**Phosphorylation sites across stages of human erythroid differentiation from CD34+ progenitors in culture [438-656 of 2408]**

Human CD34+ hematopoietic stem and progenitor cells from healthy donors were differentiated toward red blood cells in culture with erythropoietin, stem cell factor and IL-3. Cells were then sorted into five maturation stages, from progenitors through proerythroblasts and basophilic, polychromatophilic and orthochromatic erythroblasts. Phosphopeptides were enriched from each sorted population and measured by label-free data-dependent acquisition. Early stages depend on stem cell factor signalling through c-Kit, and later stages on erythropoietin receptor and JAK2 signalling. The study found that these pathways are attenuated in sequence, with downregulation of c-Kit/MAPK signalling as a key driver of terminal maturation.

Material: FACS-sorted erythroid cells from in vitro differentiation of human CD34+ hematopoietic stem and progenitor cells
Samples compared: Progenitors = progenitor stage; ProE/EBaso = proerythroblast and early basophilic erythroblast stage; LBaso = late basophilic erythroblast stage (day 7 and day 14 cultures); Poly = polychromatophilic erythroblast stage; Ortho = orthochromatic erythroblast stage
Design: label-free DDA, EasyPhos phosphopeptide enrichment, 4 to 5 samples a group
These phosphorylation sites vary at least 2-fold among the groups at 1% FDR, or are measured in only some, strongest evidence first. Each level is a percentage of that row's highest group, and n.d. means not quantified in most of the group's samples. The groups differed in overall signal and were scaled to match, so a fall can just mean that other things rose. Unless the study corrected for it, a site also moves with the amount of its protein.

| gene name | site | accession | protein name | Progenitors | ProE/EBaso | LBaso | Poly | Ortho |
| --- | --- | --- | --- | --- | --- | --- | --- | --- |
| NOLC1 | S643 | Q14978 | Nucleolar and coiled-body phosphoprotein 1 | 75 | 86 | 100 | 69 | 11 |
| MSL3 | S367 | Q8N5Y2 | MSL complex subunit 3 | 50 | 91 | 93 | 100 | 14 |
| RCHY1 | S257 | Q96PM5 | RING finger and CHY zinc finger domain-containing protein 1 | 100 | 57 | 43 | 26 | 19 |
| RRP1B | S513 | Q14684 | Ribosomal RNA processing protein 1 homolog B | 100 | 62 | 65 | 37 | 23 |
| TRPV2 | S3 | Q9Y5S1 | Transient receptor potential cation channel subfamily V member 2 | 100 | 18 | 15 | 10 | 9 |
| AEBP2 | S24 | Q6ZN18 | Zinc finger protein AEBP2 | 100 | 99 | 61 | 39 | 20 |
| NCOA2 | S499 | Q15596 | Nuclear receptor coactivator 2 | 12 | 16 | 16 | 35 | 100 |
| VAMP7 | S168 | P51809 | Vesicle-associated membrane protein 7 | 21 | 24 | 32 | 39 | 100 |
| TPR | S2048 | P12270 | Nucleoprotein TPR | 92 | 100 | 86 | 73 | 16 |
| SRRM2 | S562 and/or S564 and/or S566 | Q9UQ35 | Serine/arginine repetitive matrix protein 2 | 34 | 100 | 100 | 68 | 6 |
| POLR1F | S304 | Q3B726 | DNA-directed RNA polymerase I subunit RPA43 | 100 | 66 | 43 | 20 | 12 |
| AGFG1 | S181 | P52594 | Arf-GAP domain and FG repeat-containing protein 1 | 22 | 33 | 44 | 70 | 100 |
| IRF2BPL | S547 | Q9H1B7 | Probable E3 ubiquitin-protein ligase IRF2BPL | 100 | 92 | 75 | 31 | 17 |
| TIPIN | T244 | Q9BVW5 | TIMELESS-interacting protein | 99 | 100 | 75 | 43 | 13 |
| APBB1IP | S526 | Q7Z5R6 | Amyloid beta A4 precursor protein-binding family B member 1-interacting protein | 100 | 51 | 22 | 15 | n.d. |
| RRBP1 | S1277 | Q9P2E9 | Ribosome-binding protein 1 | 100 | 48 | 34 | 16 | 22 |
| TFAP4 | S124 | Q01664 | Transcription factor AP-4 | 100 | 52 | 33 | 13 | n.d. |
| RSL1D1 | S427 | O76021 | Ribosomal L1 domain-containing protein 1 | 71 | 89 | 100 | 66 | 13 |
| NUCKS1 | S181 | Q9H1E3 | Nuclear ubiquitous casein and cyclin-dependent kinase substrate 1 | 57 | 68 | 82 | 100 | 19 |
| MKI67 | S1291 | P46013 | Proliferation marker protein Ki-67 | 22 | 45 | 78 | 100 | 16 |
| CDCA3 | S29 | Q99618 | Cell division cycle-associated protein 3 | 29 | 79 | 100 | 99 | 12 |
| ANKHD1 | S1679 | Q8IWZ3 | Ankyrin repeat and KH domain-containing protein 1 | 70 | 83 | 100 | 83 | 19 |
| DNMT1 | S127 | P26358 | DNA (cytosine-5)-methyltransferase 1 | 97 | 92 | 100 | 96 | 24 |
| TRAK2 | S784 | O60296 | Trafficking kinesin-binding protein 2 | 6 | 9 | 18 | 35 | 100 |
| MKI67 | S648 | P46013 | Proliferation marker protein Ki-67 | 5 | 11 | 23 | 57 | 100 |
| CENPO | S35 | Q9BU64 | Centromere protein O | 24 | 19 | 23 | 36 | 100 |
| TMEM201 | S441 | Q5SNT2 | Transmembrane protein 201 | 100 | 39 | 29 | 14 | 8 |
| RBL1 | S1041 | P28749 | Retinoblastoma-like protein 1 | 60 | 92 | 100 | 98 | 18 |
| ATP7A | S353 | Q04656 | Copper-transporting ATPase 1 | 5 | 21 | 14 | 37 | 100 |
| TNS1 | S1085 | Q9HBL0 | Tensin-1 | n.d. | n.d. | 6 | 21 | 100 |
| JADE3 | S566 | Q92613 | Protein Jade-3 | 100 | 86 | 67 | 21 | 12 |
| ADD2 | S62 | P35612 | Beta-adducin | n.d. | n.d. | n.d. | 10 | 100 |
| NPM3 | S16 | O75607 | Nucleoplasmin-3 | 100 | 44 | 19 | 22 | 14 |
| MORC2 | S725 | Q9Y6X9 | ATPase MORC2 | 100 | 85 | 99 | 74 | 15 |
| NOP58 | S502 | Q9Y2X3 | Nucleolar protein 58 | 100 | 98 | 89 | 63 | 17 |
| PHACTR2 | T25 | O75167 | Phosphatase and actin regulator 2 | 100 | 37 | 31 | 19 | n.d. |
| NPM1 | S254 | P06748 | Nucleophosmin | 86 | 99 | 100 | 70 | 14 |
| DDX10 | S831 | Q13206 | Probable ATP-dependent RNA helicase DDX10 | 100 | 55 | 43 | 21 | 19 |
| CLASP1 | S1223 | Q7Z460 | CLIP-associating protein 1 | 16 | 11 | 15 | 27 | 100 |
| PPP1R3D | S78 | O95685 | Protein phosphatase 1 regulatory subunit 3D | 100 | 46 | 31 | 24 | 18 |
| RAD18 | S99 | Q9NS91 | E3 ubiquitin-protein ligase RAD18 | 67 | 79 | 100 | 90 | 11 |
| ZCCHC8 | T479 | Q6NZY4 | Zinc finger CCHC domain-containing protein 8 | 13 | 23 | 42 | 59 | 100 |
| EPB41/ZDHHC11 | S674 | P11171 | Protein 4.1 | n.d. | n.d. | 8 | 16 | 100 |
| PARN | S619 | O95453 | Poly(A)-specific ribonuclease PARN | 100 | 83 | 65 | 37 | 24 |
| NAB2 | S6 | Q15742 | NGFI-A-binding protein 2 | 100 | 46 | 36 | 17 | 14 |
| PSMF1 | S153 | Q92530 | Proteasome inhibitor PI31 subunit | 20 | 23 | 28 | 41 | 100 |
| H1-3 | T18 | P16402 | Histone H1.3 | 17 | 22 | 54 | 100 | 28 |
| LYL1 | S276 | P12980 | Protein lyl-1 | 87 | 95 | 100 | 73 | 25 |
| IRF2BPL | S657 | Q9H1B7 | Probable E3 ubiquitin-protein ligase IRF2BPL | 100 | 100 | 79 | 41 | 20 |
| UBAC1 | S98 | Q9BSL1 | Ubiquitin-associated domain-containing protein 1 | 17 | 36 | 54 | 65 | 100 |
| SEC16A | S592 | O15027 | Protein transport protein Sec16A | n.d. | 12 | 9 | 16 | 100 |
| PLEKHF1 | S227 | Q96S99 | Pleckstrin homology domain-containing family F member 1 | 100 | 12 | n.d. | n.d. | n.d. |
| GAPVD1 | T762 | Q14C86 | GTPase-activating protein and VPS9 domain-containing protein 1 | 13 | 16 | 16 | 25 | 100 |
| FOXO3 | S425 | O43524 | Forkhead box protein O3 | 13 | 11 | n.d. | n.d. | 100 |
| OSBP2 | S766 | Q969R2 | Oxysterol-binding protein 2 | n.d. | 5 | 5 | 34 | 100 |
| DLGAP5 | S777 | Q15398 | Disks large-associated protein 5 | 28 | 64 | 74 | 100 | 22 |
| NBN | S432 | O60934 | Nibrin | 78 | 100 | 94 | 68 | 23 |
| CNOT3 | S299 | O75175 | CCR4-NOT transcription complex subunit 3 | 55 | 76 | 94 | 100 | 21 |
| ANK1 | S1398 | P16157 | Ankyrin-1 | n.d. | 11 | 55 | 65 | 100 |
| HJURP | S486 | Q8NCD3 | Holliday junction recognition protein | 32 | 43 | 62 | 100 | 21 |
| PEA15 | S116 | Q15121 | Astrocytic phosphoprotein PEA-15 | 100 | 32 | 26 | 20 | 25 |
| C9orf40 | S76 | Q8IXQ3 | Uncharacterized protein C9orf40 | 17 | 31 | 40 | 45 | 100 |
| BMP2K | S949 | Q9NSY1 | BMP-2-inducible protein kinase | 18 | 16 | 20 | 40 | 100 |
| ANLN | S323 | Q9NQW6 | Anillin | 27 | 47 | 67 | 100 | 22 |
| RAPGEF2 | S930 | Q9Y4G8 | Rap guanine nucleotide exchange factor 2 | 18 | 13 | n.d. | n.d. | 100 |
| RAD18 | S103 | Q9NS91 | E3 ubiquitin-protein ligase RAD18 | 63 | 71 | 100 | 98 | 14 |
| FXR1 | S406 | P51114 | RNA-binding protein FXR1 | 100 | 86 | 64 | 32 | 17 |
| BCL9L | S118 | Q86UU0 | B-cell CLL/lymphoma 9-like protein | 100 | 23 | 15 | n.d. | n.d. |
| EEF2K | S470 | O00418 | Eukaryotic elongation factor 2 kinase | 100 | 100 | 89 | 38 | 13 |
| ATP2B4 | S328 | P23634 | Plasma membrane calcium-transporting ATPase 4 | 8 | 15 | 34 | 63 | 100 |
| RANBP2/RGPD4 | S2280 | P49792 | E3 SUMO-protein ligase RanBP2 | 73 | 75 | 87 | 100 | 15 |
| RASAL3 | S164 | Q86YV0 | RAS protein activator like-3 | 100 | 14 | n.d. | n.d. | n.d. |
| IBTK | S1045 | Q9P2D0 | Inhibitor of Bruton tyrosine kinase | 100 | 96 | 68 | 46 | 25 |
| MORC2 | S730 | Q9Y6X9 | ATPase MORC2 | 82 | 87 | 100 | 61 | 16 |
| MKI67 | S125 | P46013 | Proliferation marker protein Ki-67 | n.d. | n.d. | 8 | 18 | 100 |
| TRPV2 | S7 | Q9Y5S1 | Transient receptor potential cation channel subfamily V member 2 | 100 | 21 | n.d. | n.d. | 10 |
| FNDC3A | S203 | Q9Y2H6 | Fibronectin type-III domain-containing protein 3A | 100 | 67 | 38 | 13 | n.d. |
| CTNNA1/CTNNA2 | S655 | P35221 | Catenin alpha-1 | 41 | 100 | 85 | 44 | 5 |
| TMPO | T74 | P42166 | Lamina-associated polypeptide 2, isoform alpha | 27 | 20 | 19 | 41 | 100 |
| KIF13B | S1381 | Q9NQT8 | Kinesin-like protein KIF13B | 100 | 38 | 26 | 24 | 58 |
| WDHD1 | S387 | O75717 | WD repeat and HMG-box DNA-binding protein 1 | 40 | 71 | 76 | 100 | 15 |
| CCDC71L | T185 | Q8N9Z2 | Coiled-coil domain-containing protein 71L | n.d. | n.d. | n.d. | 13 | 100 |
| VIM | S459 | P08670 | Vimentin | 100 | 8 | n.d. | n.d. | n.d. |
| ADD1/ADD2/ADD3 | S726 | P35611 | Alpha-adducin | 22 | 42 | 53 | 80 | 100 |
| MKI67 | S3041 | P46013 | Proliferation marker protein Ki-67 | 14 | 18 | 22 | 48 | 100 |
| SAMSN1 | S22 | Q9NSI8 | SAM domain-containing protein SAMSN-1 | 100 | 16 | 11 | n.d. | n.d. |
| EPN1 | T494 | Q9Y6I3 | Epsin-1 | 9 | n.d. | 10 | n.d. | 100 |
| ATF7 | T51 | P17544 | Cyclic AMP-dependent transcription factor ATF-7 | 100 | 61 | 34 | 16 | 25 |
| NR2C2 | T352 | P49116 | Nuclear receptor subfamily 2 group C member 2 | 19 | 16 | 17 | 28 | 100 |
| ZFP36 | S60 | P26651 | mRNA decay activator protein ZFP36 | 10 | 9 | n.d. | 19 | 100 |
| SOS1 | S1137 | Q07889 | Son of sevenless homolog 1 | 100 | 47 | 24 | 16 | n.d. |
| CLSPN | S225 | Q9HAW4 | Claspin | 61 | 70 | 78 | 100 | 21 |
| DIAPH3 | S1093 | Q9NSV4 | Protein diaphanous homolog 3 | 16 | 37 | 62 | 100 | 37 |
| SLC14A1 | S4 | Q13336 | Urea transporter 1 | n.d. | n.d. | n.d. | 10 | 100 |
| OSBP | S240 | P22059 | Oxysterol-binding protein 1 | 22 | 18 | 24 | 32 | 100 |
| ADD2 | S693 | P35612 | Beta-adducin | 19 | 46 | 71 | 100 | 52 |
| PACS1 | S495 | Q6VY07 | Phosphofurin acidic cluster sorting protein 1 | 81 | 76 | 100 | 87 | 20 |
| NOP14 | S349 | P78316 | Nucleolar protein 14 | 98 | 100 | 91 | 55 | 25 |
| RASAL3 | S170 | Q86YV0 | RAS protein activator like-3 | 100 | 15 | n.d. | n.d. | n.d. |
| NAP1L4 | S12 | Q99733 | Nucleosome assembly protein 1-like 4 | 14 | 21 | 27 | 54 | 100 |
| MKI67 | S584 | P46013 | Proliferation marker protein Ki-67 | 20 | 31 | 60 | 100 | 26 |
| YIPF6 | S7 | Q96EC8 | Protein YIPF6 | 16 | 21 | 26 | 38 | 100 |
| TLN2 | T1843 | Q9Y4G6 | Talin-2 | n.d. | 25 | 37 | 54 | 100 |
| POLR1F | S316 | Q3B726 | DNA-directed RNA polymerase I subunit RPA43 | 100 | 63 | 42 | 24 | 18 |
| PFKM | S667 | P08237 | ATP-dependent 6-phosphofructokinase, muscle type | 19 | 32 | 50 | 59 | 100 |
| RANBP2 | S21 | P49792 | E3 SUMO-protein ligase RanBP2 | 53 | 84 | 100 | 79 | 18 |
| IRAG2 | S444 and/or S447 | Q12912 | Inositol 1,4,5-triphosphate receptor associated 2 | 100 | 36 | 27 | 19 | n.d. |
| TNIK | S769 | Q9UKE5 | TRAF2 and NCK-interacting protein kinase | 100 | 30 | 30 | 19 | 13 |
| LRIF1 | S402 | Q5T3J3 | Ligand-dependent nuclear receptor-interacting factor 1 | 20 | 19 | 18 | 42 | 100 |
| CRACD | S975 | Q6ZU35 | Capping protein-inhibiting regulator of actin dynamics | 30 | 65 | 100 | 100 | 39 |
| NAA10 | S182 | P41227 | N-alpha-acetyltransferase 10 | 18 | 23 | 37 | 64 | 100 |
| MYC/MYCN | T73 and/or S77 | P01106 | Myc proto-oncogene protein | 100 | 67 | 34 | 12 | n.d. |
| PSIP1 | S275 | O75475 | PC4 and SFRS1-interacting protein | n.d. | 13 | 18 | 26 | 100 |
| LIN54 | T280 | Q6MZP7 | Protein lin-54 homolog | 26 | 47 | 76 | 100 | 24 |
| ULK1 | S758 | O75385 | Serine/threonine-protein kinase ULK1 | n.d. | 12 | 15 | 32 | 100 |
| HERC1 | S2706 | Q15751 | Probable E3 ubiquitin-protein ligase HERC1 | 19 | 10 | 17 | 28 | 100 |
| AHNAK | S5782 | Q09666 | Neuroblast differentiation-associated protein AHNAK | 100 | 8 | n.d. | n.d. | n.d. |
| UBR4 | T2715 | Q5T4S7 | E3 ubiquitin-protein ligase UBR4 | 16 | 18 | 24 | 33 | 100 |
| CCDC86 | S113 | Q9H6F5 | Coiled-coil domain-containing protein 86 | 100 | 63 | 62 | 14 | 7 |
| ASAP1 | S843 | Q9ULH1 | Arf-GAP with SH3 domain, ANK repeat and PH domain-containing protein 1 | 20 | 28 | 36 | 57 | 100 |
| PI4K2A | S51 | Q9BTU6 | Phosphatidylinositol 4-kinase type 2-alpha | 20 | 33 | 40 | 51 | 100 |
| SH3BP1 | S175 | Q9Y3L3 | SH3 domain-binding protein 1 | 100 | 40 | 19 | n.d. | 6 |
| TOP2B | S1552 | Q02880 | DNA topoisomerase 2-beta | 100 | 47 | 45 | 33 | 10 |
| RGCC | T111 | Q9H4X1 | Regulator of cell cycle RGCC | n.d. | 11 | 33 | 100 | 28 |
| SPAG9 | S183 | O60271 | C-Jun-amino-terminal kinase-interacting protein 4 | 22 | 100 | 60 | 17 | n.d. |
| EPB41 | S709 | P11171 | Protein 4.1 | 8 | 13 | 19 | 40 | 100 |
| RANBP2/RGPD4 | S2276 | P49792 | E3 SUMO-protein ligase RanBP2 | 74 | 71 | 86 | 100 | 15 |
| ARHGEF12 | S341 | Q9NZN5 | Rho guanine nucleotide exchange factor 12 | 22 | 19 | 27 | 48 | 100 |
| PTPN2 | S304 | P17706 | Tyrosine-protein phosphatase non-receptor type 2 | 84 | 89 | 100 | 95 | 22 |
| MYBBP1A | S1163 | Q9BQG0 | Myb-binding protein 1A | 97 | 100 | 92 | 49 | 22 |
| SRRM2 | S431 | Q9UQ35 | Serine/arginine repetitive matrix protein 2 | 42 | 81 | 100 | 30 | 12 |
| NAB2 | S162 | Q15742 | NGFI-A-binding protein 2 | 100 | 20 | 15 | 6 | n.d. |
| HMGXB4 | S497 | Q9UGU5 | HMG domain-containing protein 4 | 39 | 60 | 91 | 100 | 22 |
| HDGF | S239 | P51858 | Hepatoma-derived growth factor | 21 | 27 | 39 | 46 | 100 |
| RSL1D1 | T423 | O76021 | Ribosomal L1 domain-containing protein 1 | 55 | 83 | 100 | 73 | 17 |
| NOL8 | S1099 | Q76FK4 | Nucleolar protein 8 | 94 | 100 | 85 | 41 | 27 |
| RIF1 | S1552 | Q5UIP0 | Telomere-associated protein RIF1 | 100 | 88 | 75 | 74 | 18 |
| RBBP5 | S497 | Q15291 | Retinoblastoma-binding protein 5 | 65 | 94 | 93 | 100 | 20 |
| SYTL4 | S289 | Q96C24 | Synaptotagmin-like protein 4 | 41 | 17 | 27 | 63 | 100 |
| CMKLR1 | S339 and/or T342 | Q99788 | Chemerin-like receptor 1 | n.d. | 13 | 24 | 63 | 100 |
| TEX2 | T262 | Q8IWB9 | Testis-expressed protein 2 | 20 | 34 | 40 | 60 | 100 |
| SH3BP5L | S30 | Q7L8J4 | SH3 domain-binding protein 5-like | 33 | 19 | 29 | 42 | 100 |
| IQSEC1 | S180 | Q6DN90 | IQ motif and SEC7 domain-containing protein 1 | 19 | 15 | 69 | 100 | 91 |
| ADD2 | S60 | P35612 | Beta-adducin | 17 | 29 | 44 | 45 | 100 |
| BIN2 | S277 | Q9UBW5 | Bridging integrator 2 | 100 | 15 | n.d. | 11 | n.d. |
| PATL1 | S184 | Q86TB9 | Protein PAT1 homolog 1 | 30 | 21 | 16 | 45 | 100 |
| FAM171A1 | S358 | Q5VUB5 | Protein FAM171A1 | 100 | 45 | 15 | 14 | n.d. |
| CARHSP1 | S52 | Q9Y2V2 | Calcium-regulated heat-stable protein 1 | 28 | 27 | 34 | n.d. | 100 |
| ANLN | T194 | Q9NQW6 | Anillin | 21 | 46 | 73 | 100 | 25 |
| PALM2AKAP2 | S951 | Q9Y2D5 | PALM2-AKAP2 fusion protein | 100 | 27 | 17 | n.d. | n.d. |
| IRF2BPL | S658 | Q9H1B7 | Probable E3 ubiquitin-protein ligase IRF2BPL | 100 | 71 | 51 | 26 | 13 |
| DNAJC6 | S570 | O75061 | Auxilin | 15 | 24 | 25 | 43 | 100 |
| ATAD2 | S1190 | Q6PL18 | ATPase family AAA domain-containing protein 2 | 16 | 22 | 41 | 100 | 32 |
| WIPF1 | S340 | O43516 | WAS/WASL-interacting protein family member 1 | 100 | 11 | n.d. | n.d. | n.d. |
| TP53BP1 | S1678 | Q12888 | TP53-binding protein 1 | 100 | 71 | 62 | 54 | 13 |
| UFD1 | S247 | Q92890 | Ubiquitin recognition factor in ER-associated degradation protein 1 | 39 | 55 | 100 | 81 | 17 |
| MARK3 | S390 | P27448 | MAP/microtubule affinity-regulating kinase 3 | 8 | 34 | 26 | 100 | 93 |
| TFDP1 | S23 | Q14186 | Transcription factor Dp-1 | 36 | 55 | 75 | 100 | 26 |
| DMTN | S85 | Q08495 | Dematin | 19 | 19 | 28 | 64 | 100 |
| ADD2 | T675 | P35612 | Beta-adducin | 19 | 46 | 48 | 58 | 100 |
| NUFIP2 | S212 | Q7Z417 | FMR1-interacting protein NUFIP2 | 100 | 91 | 71 | 39 | 23 |
| BNIP2 | S114 | Q12982 | BCL2/adenovirus E1B 19 kDa protein-interacting protein 2 | 100 | 63 | 55 | 41 | 23 |
| STMN1 | S16 | P16949 | Stathmin | 55 | 82 | 89 | 100 | 24 |
| MKI67 | S374 | P46013 | Proliferation marker protein Ki-67 | 14 | 14 | 23 | 56 | 100 |
| TMX2 | S288 | Q9Y320 | Thioredoxin-related transmembrane protein 2 | 100 | 59 | 52 | 37 | 22 |
| BMP2K | S1029 | Q9NSY1 | BMP-2-inducible protein kinase | 23 | 37 | 44 | 60 | 100 |
| CCDC86 | S102 | Q9H6F5 | Coiled-coil domain-containing protein 86 | 100 | 69 | 44 | 17 | n.d. |
| TBC1D4 | S588 | O60343 | TBC1 domain family member 4 | 100 | 22 | n.d. | n.d. | n.d. |
| CEP131 | S105 | Q9UPN4 | Centrosomal protein of 131 kDa | 46 | 67 | 72 | 100 | 17 |
| NCOA2 | S699 | Q15596 | Nuclear receptor coactivator 2 | 27 | 22 | 27 | 43 | 100 |
| NUSAP1 | S352 | Q9BXS6 | Nucleolar and spindle-associated protein 1 | 16 | 31 | 52 | 100 | 21 |
| FLNA | S2180 | P21333 | Filamin-A | 35 | 16 | 16 | n.d. | 100 |
| SLC39A6 | S478 | Q13433 | Zinc transporter ZIP6 | 100 | 54 | 31 | 16 | n.d. |
| DMTN | S87 | Q08495 | Dematin | 19 | 19 | 28 | 65 | 100 |
| USP1 | S475 | O94782 | Ubiquitin carboxyl-terminal hydrolase 1 | 87 | 100 | 93 | 79 | 23 |
| ASAP1 | S839 | Q9ULH1 | Arf-GAP with SH3 domain, ANK repeat and PH domain-containing protein 1 | 22 | 34 | 44 | 72 | 100 |
| GAB2 | S210 | Q9UQC2 | GRB2-associated-binding protein 2 | 100 | 19 | 12 | n.d. | n.d. |
| ARHGEF12 | S337 | Q9NZN5 | Rho guanine nucleotide exchange factor 12 | 24 | 19 | 26 | 43 | 100 |
| DOT1L | S374 | Q8TEK3 | Histone-lysine N-methyltransferase, H3 lysine-79 specific | 100 | 95 | 85 | 62 | 23 |
| H1-10 | S2 | Q92522 | Histone H1.10 | n.d. | n.d. | n.d. | 6 | 100 |
| RAPGEF2 | S1080 | Q9Y4G8 | Rap guanine nucleotide exchange factor 2 | 20 | 20 | 20 | 33 | 100 |
| CDC20 | T55 and/or T59 | Q12834 | Cell division cycle protein 20 homolog | 16 | 62 | 100 | 48 | 7 |
| MAP4K4 | S805 | O95819 | Mitogen-activated protein kinase kinase kinase kinase 4 | 34 | 60 | 90 | 100 | 29 |
| TBC1D9B | S411 | Q66K14 | TBC1 domain family member 9B | 100 | 44 | 25 | 28 | 16 |
| TSC22D4 | S279 | Q9Y3Q8 | TSC22 domain family protein 4 | 23 | 34 | 40 | 54 | 100 |
| ADD2 | S672 | P35612 | Beta-adducin | n.d. | 21 | 31 | 36 | 100 |
| ARHGEF7 | S518 | Q14155 | Rho guanine nucleotide exchange factor 7 | 100 | 43 | 35 | 28 | 25 |
| CLSPN | S810 | Q9HAW4 | Claspin | 56 | 78 | 82 | 100 | 7 |
| CHD8 | S553 | Q9HCK8 | Chromodomain-helicase-DNA-binding protein 8 | 88 | 100 | 72 | 54 | 20 |
| COPS3 | S423 | Q9UNS2 | COP9 signalosome complex subunit 3 | 100 | 96 | 80 | 52 | 25 |
| NOL8 | S890 | Q76FK4 | Nucleolar protein 8 | 97 | 100 | 79 | 57 | 28 |
| TMPO | T160 | P42166 | Lamina-associated polypeptide 2, isoform alpha | 15 | 13 | 14 | 28 | 100 |
| RAB3IL1 | S164 | Q8TBN0 | Guanine nucleotide exchange factor for Rab-3A | n.d. | n.d. | 7 | 67 | 100 |
| EEF2K | S474 | O00418 | Eukaryotic elongation factor 2 kinase | 100 | 97 | 93 | 17 | 12 |
| LMNB2 | S37 | Q03252 | Lamin-B2 | 50 | 61 | 75 | 100 | 22 |
| EEF2 | T59 | P13639 | Elongation factor 2 | 100 | 16 | 26 | 12 | n.d. |
| WDR44 | S96 | Q5JSH3 | WD repeat-containing protein 44 | 20 | 21 | 31 | 51 | 100 |
| RB1CC1 | S261 | Q8TDY2 | RB1-inducible coiled-coil protein 1 | 21 | 23 | 25 | 40 | 100 |
| PYGO2 | T302 | Q9BRQ0 | Pygopus homolog 2 | 100 | 40 | 30 | 27 | n.d. |
| ALAD | S215 | P13716 | Delta-aminolevulinic acid dehydratase | 12 | 18 | 43 | 62 | 100 |
| CDC23 | S576 | Q9UJX2 | Cell division cycle protein 23 homolog | 12 | 15 | 68 | 37 | 100 |
| ACACA | S80 | Q13085 | Acetyl-CoA carboxylase 1 | 100 | 41 | 33 | 22 | 17 |
| CHAMP1 | S627 | Q96JM3 | Chromosome alignment-maintaining phosphoprotein 1 | 100 | 83 | 78 | 64 | 23 |
| STK32C | S18 | Q86UX6 | Serine/threonine-protein kinase 32C | 100 | 35 | 33 | 27 | 18 |
| LMNB2 | T34 | Q03252 | Lamin-B2 | 45 | 62 | 73 | 100 | 23 |
| AP2A1 | T653 | O95782 | AP-2 complex subunit alpha-1 | 8 | 18 | 25 | 34 | 100 |
| INCENP | S306 | Q9NQS7 | Inner centromere protein | 15 | 38 | 100 | 98 | 30 |
| RNF123 | S711 | Q5XPI4 | E3 ubiquitin-protein ligase RNF123 | 25 | 22 | 29 | 63 | 100 |
| RFX5 | S185 | P48382 | DNA-binding protein RFX5 | 30 | 23 | 30 | 39 | 100 |
| CCP110 | S370 | O43303 | Centriolar coiled-coil protein of 110 kDa | 20 | 48 | 72 | 100 | 52 |
| NHERF1 | S290 | O14745 | Na(+)/H(+) exchange regulatory cofactor NHE-RF1 | 100 | 41 | 28 | 19 | 16 |
| HAPSTR1 | S167 | Q14CZ0 | HUWE1-associated protein modifying stress responses 1 | 100 | 85 | 78 | 47 | 23 |
| TNS1 | S1037 | Q9HBL0 | Tensin-1 | n.d. | n.d. | 12 | 67 | 100 |
| SLC18B1 | S438 | Q6NT16 | MFS-type transporter SLC18B1 | 9 | 13 | 16 | 40 | 100 |
| NFATC3 | S344 | Q12968 | Nuclear factor of activated T-cells, cytoplasmic 3 | 100 | 64 | 46 | 28 | 25 |
| ZMYM3 | S214 | Q14202 | Zinc finger MYM-type protein 3 | 100 | 73 | 54 | 36 | 22 |
| OPTN | S198 | Q96CV9 | Optineurin | 8 | 16 | 43 | n.d. | 100 |
| OSBPL11 | S181 | Q9BXB4 | Oxysterol-binding protein-related protein 11 | 21 | 15 | 58 | 71 | 100 |
| MICALL1 | S621 | Q8N3F8 | MICAL-like protein 1 | 100 | 62 | n.d. | n.d. | 13 |